Title: Phosphorylation sites in mouse NIH3T3 cells expressing wild-type or intrinsically active human Erk1, at day 1 and day 3 in culture and under ERK inhibition (rows 1–214 of 3425)

Mouse NIH3T3 fibroblasts were made to stably express human Erk1, either wild type or one of two intrinsically active mutants (R84H or R84S) that autophosphorylate and activate without input from MEK and transform these cells. Yet in the transformed clones, TEY phosphorylation of the mutants themselves is suppressed to near-undetectable levels by a negative feedback that ERK inhibitors relieve. Wild-type lines came from pooled drug-resistant cells, while mutant lines were picked from transformed foci. Cells thawed from frozen stocks were harvested 1 or 3 days after plating, and some day-3 cultures were treated with BVD-523 (ulixertinib), an ATP-competitive inhibitor of ERK1/2 kinase activity. Phosphopeptides were enriched on an IMAC column before label-free mass spectrometry.

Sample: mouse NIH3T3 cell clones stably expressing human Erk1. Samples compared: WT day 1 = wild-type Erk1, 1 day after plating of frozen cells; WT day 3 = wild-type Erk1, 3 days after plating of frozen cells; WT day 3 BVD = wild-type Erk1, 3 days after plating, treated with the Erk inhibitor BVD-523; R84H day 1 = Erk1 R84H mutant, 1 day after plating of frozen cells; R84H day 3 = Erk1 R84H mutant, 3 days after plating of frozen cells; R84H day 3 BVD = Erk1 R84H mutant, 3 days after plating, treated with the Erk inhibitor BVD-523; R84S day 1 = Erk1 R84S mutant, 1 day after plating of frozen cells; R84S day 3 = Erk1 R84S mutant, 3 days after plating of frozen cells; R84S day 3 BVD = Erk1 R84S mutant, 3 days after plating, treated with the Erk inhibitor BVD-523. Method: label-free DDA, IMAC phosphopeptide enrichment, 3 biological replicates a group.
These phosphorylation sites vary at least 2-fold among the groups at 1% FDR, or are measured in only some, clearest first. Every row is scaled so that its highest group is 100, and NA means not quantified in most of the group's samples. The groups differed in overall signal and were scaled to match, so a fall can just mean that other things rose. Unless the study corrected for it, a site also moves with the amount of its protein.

gene	residue	accession	WT day 1	WT day 3	WT day 3 BVD	R84H day 1	R84H day 3	R84H day 3 BVD	R84S day 1	R84S day 3	R84S day 3 BVD
Rbl1	T369	Q64701	100	28	2	98	6	NA	87	49	3
Plekho1	S213	Q9JIY0	17	17	100	24	34	<1	NA	29	<1
Mybbp1a	S1318	Q7TPV4	100	17	3	69	3	2	86	32	2
Rbl1	T385	Q64701	100	24	6	84	6	2	96	52	3
Ncl	T121	P09405	100	14	2	60	4	4	80	19	4
Rbl1	S640	Q64701	92	27	7	100	9	3	97	42	5
Mapk1	T183	P63085	15	10	100	<1	NA	1	1	NA	15
Anln	S637	Q8K298	95	25	3	98	4	4	100	30	3
Mybbp1a	T1256	Q7TPV4	95	18	5	73	10	NA	100	37	<1
Mapk1	Y185	P63085	13	9	100	<1	NA	2	<1	1	16
Map1a	T2182	Q9QYR6	100	38	7	61	10	3	63	15	3
Rrm2	S20	P11157	62	15	10	80	12	7	100	39	10
Phldb1	S445	Q6PDH0	82	42	NA	100	8	8	89	14	4
Akt1s1	T247	Q9D1F4	94	100	14	67	7	6	69	53	7
Rbl1	S1036	Q64701	100	26	NA	92	6	4	100	27	5
Phldb1	S565	Q6PDH0	82	62	10	100	9	5	85	27	5
Prrc2b	S415	Q7TPM1	92	82	15	100	9	10	94	60	6
Smtn	S304	Q921U8	84	15	NA	87	5	5	100	21	NA
Afdn	S216	Q9QZQ1	100	63	16	70	8	12	86	63	9
Mustn1	T6	Q99JI1	100	10	NA	32	10	4	79	13	6
Alkbh3	S28	Q8K1E6	81	29	14	100	5	4	87	20	3
Bin1	S332	O08539	75	70	23	85	14	5	100	48	5
Tcof1	T324	O08784	98	30	6	83	7	8	100	41	6
Pakap	S936	O54931	100	81	11	73	17	8	85	85	5
Cdc20	T70	Q9JJ66	71	16	4	97	8	5	100	28	6
Chtf18	S91	Q8BIW9	100	68	16	97	11	9	100	56	10
Eps8	S684	Q08509	60	46	12	70	13	6	100	36	7
Itprid2	S326	Q922B9	80	100	16	78	9	7	70	69	6
Afdn	S1795	Q9QZQ1	100	85	33	88	11	7	94	47	8
Hirip3	S208	Q8BLH7	4	9	19	4	47	44	8	17	100
Rb1	S788	P13405	100	48	8	93	9	7	88	60	6
Pabir1	S73	Q9DB52	90	30	9	94	12	9	100	34	7
Ncam1	S1005	P13595	100	46	27	29	5	5	66	18	12
Epb41l1	S510	Q9Z2H5	40	26	NA	100	9	8	85	35	5
Clasp1	S594	Q80TV8	75	77	NA	100	12	10	67	47	7
Sptbn1	S2357	Q62261	100	72	6	51	5	3	72	28	3
Palld	S901	Q9ET54	91	100	18	28	10	4	35	21	8
Stk10	S13	O55098	100	82	23	30	6	6	48	32	9
Rsl1d1	T399	Q8BVY0	100	14	5	65	8	8	77	23	11
Anln	S96	Q8K298	72	22	10	100	11	6	94	40	8
Egfr	T695	Q01279	100	55	7	12	6	4	54	13	2
Incenp	S284	Q9WU62	100	17	4	68	5	3	95	22	3
Ptpn21	S822	Q62136	100	61	NA	82	6	8	81	34	NA
Cdca8	S175	Q8BHX3	100	12	8	77	8	7	83	26	11
Ptpn21	S577	Q62136	100	83	10	98	8	8	76	29	7
Nolc1	T613	E9Q5C9	88	16	7	88	22	33	100	50	33
Raver1	S576	Q9CW46	79	25	6	94	12	8	100	30	6
Rtkn	S220	Q8C6B2	89	98	25	100	12	11	72	45	8
Ptpn21	S637	Q62136	100	83	29	82	16	12	84	65	11
Septin7	T425	O55131	66	NA	10	100	NA	3	91	41	4
Irs1	S1097	P35569	71	76	NA	100	10	8	59	45	5
Bag3	S297	Q9JLV1	100	17	13	73	NA	5	86	25	9
Marcks	S156	P26645	100	37	5	34	7	5	68	17	6
Tpx2	S486	A2APB8	82	19	8	85	12	11	100	26	9
Rpl3	S13	P27659	9	9	45	NA	83	85	10	15	100
Hirip3	S205	Q8BLH7	7	8	23	4	44	45	5	16	100
Afdn	T1330	Q9QZQ1	71	58	10	94	11	9	100	49	8
Phlda3	S117	Q9WV95	NA	NA	NA	72	5	NA	100	24	4
Mark2	S453	Q05512	100	65	32	81	10	15	87	37	8
Dock7	S1305	Q8R1A4	76	76	20	100	10	12	80	40	7
Erc1	S21	Q99MI1	96	59	12	100	7	11	63	19	4
Scrib	S1389	Q80U72	100	92	20	77	16	9	98	76	11
Edc3	S161	Q8K2D3	62	68	19	100	8	7	79	40	NA
Epha2	S893	Q03145	43	NA	9	65	10	7	100	NA	6
Irf2bp2	S226	E9Q1P8	69	100	NA	80	21	10	43	47	6
Sipa1l1	S288	Q8C0T5	77	100	21	100	18	11	83	83	9
Cobll1	S359	Q3UMF0	66	94	17	100	9	4	75	48	NA
Rsl1d1	S428	Q8BVY0	100	NA	NA	NA	NA	NA	NA	NA	2
Marcks	S160	P26645	100	37	11	50	9	7	60	19	7
Prrc2a	S454	Q7TSC1	49	100	40	54	24	10	48	80	12
Phactr4	S582	Q501J7	66	92	14	97	8	NA	100	NA	4
Ncoa3	S847	O09000	51	65	12	60	9	15	49	100	12
Map7d1	S95	A2AJI0	97	100	NA	71	NA	9	98	58	11
Klc2	S575	O88448	86	100	15	88	16	9	93	79	12
Cobll1	S384	Q3UMF0	92	100	12	88	6	7	100	66	8
Erc1	S17	Q99MI1	90	51	11	100	7	11	66	21	4
Sptbn1	T2327	Q62261	100	98	NA	61	5	5	58	35	NA
Ccny	S66	Q8BGU5	91	55	23	100	17	12	81	35	10
H1-4	T18	P43274	43	12	8	100	26	20	64	43	16
Epb41l2	S630	O70318	78	61	NA	97	8	8	100	59	7
Stk10	S416	O55098	100	77	NA	44	NA	3	41	20	4
Zc3h11a	S289	Q6NZF1	100	77	NA	73	NA	7	63	73	NA
Cttnbp2nl	S562	Q99LJ0	92	51	7	52	19	7	100	28	8
Hnrnpk	S284	P61979	91	52	20	100	12	13	81	49	13
Lin54	S310	Q571G4	92	41	11	100	31	29	98	50	30
Arfgap3	T202	Q9D8S3	100	NA	NA	66	NA	NA	77	18	6
Lmna	T3	P48678	78	15	9	100	17	12	97	26	14
Rtkn	S520	Q8C6B2	100	81	15	75	10	6	96	34	7
Rpl13	S77	P47963	12	14	49	17	89	100	12	19	88
Npm1	S216	Q61937	100	22	11	65	10	6	82	32	8
Paf1	S466	Q8K2T8	11	19	33	10	82	77	5	39	100
Mrgbp	S195	Q9DAT2	71	62	NA	100	10	12	96	43	11
Tmpo	S384	Q61029	86	33	10	73	25	26	100	50	30
Tcof1	S494	O08784	7	4	96	NA	41	80	4	11	100
Farp1	S373	F8VPU2	94	NA	14	100	11	10	67	45	9
Nfix	S265	P70257	100	50	23	39	11	7	43	39	6
Dock7	S439	Q8R1A4	68	99	26	100	17	8	63	59	8
Itprid2	S330	Q922B9	64	100	NA	69	13	9	66	69	5
Specc1	S111	Q5SXY1	70	54	NA	68	9	11	100	46	11
Map4k4	S556	P97820	45	26	8	100	12	14	64	27	9
Tsc2	S939	Q61037	71	100	27	84	17	11	70	40	7
Lmnb1	T5	P14733	73	13	7	78	20	11	100	30	15
Sh3d19	S368	Q91X43	66	94	NA	100	16	10	78	52	9
Pdlim1	S130	O70400	88	19	6	73	5	NA	100	18	NA
Pak1	S204	O88643	57	39	11	100	11	NA	68	24	8
Micall1	S496	Q8BGT6	100	44	19	78	9	NA	94	35	8
H1-3	T18	P43277	82	28	9	89	21	20	100	45	13
Arhgef2	S646	Q60875	22	44	100	13	22	34	10	19	47
Lrrc8c	T198	Q8R502	79	40	NA	100	11	16	85	48	10
Rbl1	T384	Q64701	93	26	NA	NA	6	NA	100	36	NA
Incenp	S273	Q9WU62	84	16	10	72	10	8	100	33	10
Srrm2	S2224	Q8BTI8	80	35	11	100	11	13	99	46	11
Nolc1	T610	E9Q5C9	100	15	9	77	20	34	94	44	33
Hmga1	T53	P17095	79	14	6	100	21	23	91	35	16
Peak1	S1206	Q69Z38	74	58	19	100	27	13	91	41	11
Ankrd17	S2401	Q99NH0	95	69	16	100	15	14	90	49	11
Efhd2	S74	Q9D8Y0	53	14	8	100	15	14	80	38	14
Mcm4	S119	P49717	100	14	9	83	14	16	79	33	14
Mark3	S469	Q03141	86	48	31	100	15	14	84	38	15
Cdk18	S66	Q04899	100	66	15	57	13	10	77	36	12
Abi1	S222	Q8CBW3	90	100	NA	86	11	14	78	82	10
Arfgap3	S241	Q9D8S3	100	55	19	70	13	16	75	55	11
Ubap2l	S436	Q80X50	100	42	NA	82	NA	5	NA	33	6
Phldb1	S585	Q6PDH0	59	33	NA	91	8	6	100	23	NA
Mta1	T564	Q8K4B0	98	21	NA	100	8	NA	97	34	NA
Prrc2c	S1516	Q3TLH4	100	90	NA	80	6	9	72	35	NA
Rin1	S280	Q921Q7	54	59	10	100	10	14	73	NA	11
Phldb2	S411	Q8K1N2	96	77	26	100	13	8	88	26	7
Gapvd1	S902	Q6PAR5	75	100	16	64	14	10	60	87	12
Myl6	S57	Q60605	9	12	19	57	66	60	82	81	100
Copb2	S859	O55029	NA	86	65	79	NA	74	100	NA	3
Irf2bpl	S69	Q8K3X4	65	63	NA	58	9	NA	100	67	5
Tram1	S365	Q91V04	95	18	21	100	17	11	83	13	7
Cfdp1	S246	O88271	63	62	11	100	8	NA	51	67	NA
Ybx3	S328	Q9JKB3	55	100	36	74	19	11	51	81	16
Gsk3b	S9	Q9WV60	85	100	28	94	NA	8	100	35	NA
Myo9b	S1325	Q9QY06	86	100	33	80	35	9	76	93	12
Mast4	S1368	Q811L6	30	38	NA	100	16	11	75	48	10
Srrm2	S984	Q8BTI8	100	45	NA	71	3	NA	87	31	5
Msh6	S252	P54276	5	8	32	5	59	100	6	9	93
Farp2	S375	Q91VS8	100	95	NA	92	14	13	92	48	9
Psip1	T141	Q99JF8	90	18	12	75	19	22	100	34	18
Nav1	S810	Q8CH77	80	86	10	98	NA	10	80	100	15
Jade1	S735	Q6ZPI0	96	41	23	70	15	11	100	45	20
Micall2	S655	Q3TN34	100	55	NA	87	12	12	56	27	8
Scfd1	S300	Q8BRF7	100	19	16	52	20	17	66	21	15
Mtdh	S565	Q80WJ7	92	18	16	94	12	15	100	15	18
Baiap2l1	S421	Q9DBJ3	100	57	20	82	14	15	83	41	12
Akap13	S1839	E9Q394	84	100	NA	74	NA	NA	94	48	9
Foxm1	S635	O08696	79	22	13	100	17	11	99	35	16
Dennd4c	S1043	A6H8H2	64	NA	NA	100	9	6	NA	39	8
Eif4b	S424	Q8BGD9	NA	NA	80	NA	39	37	5	100	41
Tmpo	T207	Q61029	79	100	12	86	16	15	69	90	14
Lasp1	T104	Q61792	85	16	NA	85	NA	NA	100	6	NA
Flnc	S2234	Q8VHX6	100	100	51	55	15	11	64	33	12
Pdap1	S178	Q3UHX2	100	87	25	95	14	13	91	54	12
Ncl	S40	P09405	3	8	11	2	70	64	6	7	100
Cic	S1080	Q924A2	100	80	54	91	23	11	81	52	NA
Slc9a1	S707	Q61165	100	87	17	61	33	9	61	43	9
Cavin1	S302	O54724	51	48	11	76	11	11	81	100	20
Peak1	T1154	Q69Z38	44	53	NA	81	12	15	84	100	13
Mta2	T534	Q9R190	80	19	10	69	13	12	100	27	10
Lmnb1	S394	P14733	100	38	33	NA	57	55	1	NA	NA
Micall2	S153	Q3TN34	95	31	NA	53	14	8	100	35	NA
Ccdc88a	S1417	Q5SNZ0	100	81	39	91	17	16	85	50	14
Wbp11	S283	Q923D5	NA	13	88	NA	92	100	8	14	53
Ube2j1	S251	Q9JJZ4	96	25	29	96	12	20	100	22	26
Osbpl3	S405	Q9DBS9	12	16	43	28	80	100	25	56	84
Atf7	T53	Q8R0S1	100	10	NA	66	NA	NA	96	8	NA
Anln	S556	Q8K298	100	20	NA	74	NA	7	96	40	NA
Ppm1g	S524	Q61074	10	46	49	13	100	79	10	92	71
Specc1l	S869	Q2KN98	82	81	22	50	25	9	100	71	16
Dgkd	S44	E9PUQ8	65	58	22	100	8	9	65	39	7
Lin54	S314	Q571G4	94	28	9	100	24	15	98	48	16
Hmga1	S36	P17095	71	NA	6	100	12	10	99	27	13
Ppp1r35	S85	Q9D8C8	94	43	23	100	NA	16	85	44	11
U2af1	S61	Q9D883	6	8	NA	100	74	12	30	38	9
Mprip	S617	P97434	49	100	13	41	21	8	87	83	18
Baiap2	T341	Q8BKX1	45	100	16	56	15	9	60	62	15
Ppfibp1	S595	Q8C8U0	100	53	24	37	16	17	59	55	11
Nes	S894	Q6P5H2	58	67	13	35	36	8	90	100	13
Map1b	S1789	P14873	46	68	60	33	58	8	59	74	100
Rhbdf1	S51	Q6PIX5	69	100	26	53	16	15	66	68	12
Phldb1	S420	Q6PDH0	100	NA	NA	NA	NA	6	NA	NA	3
Zc3h11a	S740	Q6NZF1	100	71	38	61	11	10	64	58	10
Plekha1	S372	Q8BUL6	100	85	NA	NA	13	NA	99	NA	8
Cast	T224	P51125	97	12	13	88	21	14	100	36	19
Fez1	S316	Q8K0X8	57	42	13	63	19	NA	100	53	11
Ndrg1	S330	Q62433	73	100	23	43	26	13	57	41	11
Klf13	S288	Q9JJZ6	22	40	100	11	69	94	9	42	100
Pfkfb2	S469	P70265	59	100	NA	76	NA	9	41	49	NA
Ddx3x	S594	Q62167	100	18	16	66	10	13	70	37	11
Melk	S452	Q61846	89	26	18	83	23	16	100	31	13
Ptpn21	S799	Q62136	100	89	13	68	14	NA	84	39	12
Tmem230	S24	Q8CIB6	83	100	34	79	35	21	66	69	13
Cdk14	S24	O35495	58	74	10	62	17	17	68	100	22
Klc4	S590	Q9DBS5	71	88	21	100	10	11	92	56	12
Agap1	T836	Q8BXK8	99	72	39	66	14	15	100	37	12
Dclk1	S36	Q9JLM8	63	100	NA	45	15	7	62	56	11
Ablim1	S470	Q8K4G5	68	100	55	10	7	8	24	21	10
Dap	S51	Q91XC8	8	14	34	8	31	77	7	28	100
Gatad2b	S487	Q8VHR5	86	36	20	71	13	13	100	39	10
Tcof1	S499	O08784	4	5	94	NA	44	69	NA	11	100
Ect2	S397	Q07139	81	6	NA	100	NA	NA	95	NA	NA
Rrp1b	S672	Q91YK2	100	15	NA	54	12	15	87	22	20
Thrap3	S55	Q569Z6	8	31	72	19	100	95	14	29	91
Phldb1	S382	Q6PDH0	73	44	7	100	7	6	35	14	3
Rai14	S293	Q9EP71	100	31	6	24	6	NA	37	30	3
Rps11	S67	P62281	86	65	25	92	19	22	100	73	13
Cspg4	T2266	Q8VHY0	100	80	NA	53	18	16	69	63	13
Dync1li1	S421	Q8R1Q8	100	15	18	81	22	38	80	29	32
Cdc42ep4	S136	Q9JM96	92	74	NA	NA	16	17	100	87	10
Myc	S77	P01108	95	49	28	90	55	13	100	60	18
Zfp36l1	S54	P23950	51	100	18	73	17	15	51	82	11

Cyclin-dependent kinase sites on cell-cycle proteins, including Rbl1 (p107), Rb1 S788, anillin, Cdc20 T70 and Rrm2 S20, are highest at day 1, lower at day 3 and lowest or joint lowest with BVD-523 in all three lines, which fits slowing proliferation as cultures fill and under ERK inhibition. The activation-loop sites of endogenous ERK2 (Mapk1 T183 and Y185) are low in untreated mutant lines, rise with BVD-523 in the R84S line and peak in wild-type cells given BVD-523, consistent with ERK inhibitors relieving negative feedback onto the upstream cascade. Differences between genotypes may partly reflect clonal variation, since the mutant lines derive from single foci and the wild-type line from a pool. The three replicates are repeat cultures of one line per genotype, so they do not capture this variation. The inhibitor-treated wild-type samples yielded fewer detected sites.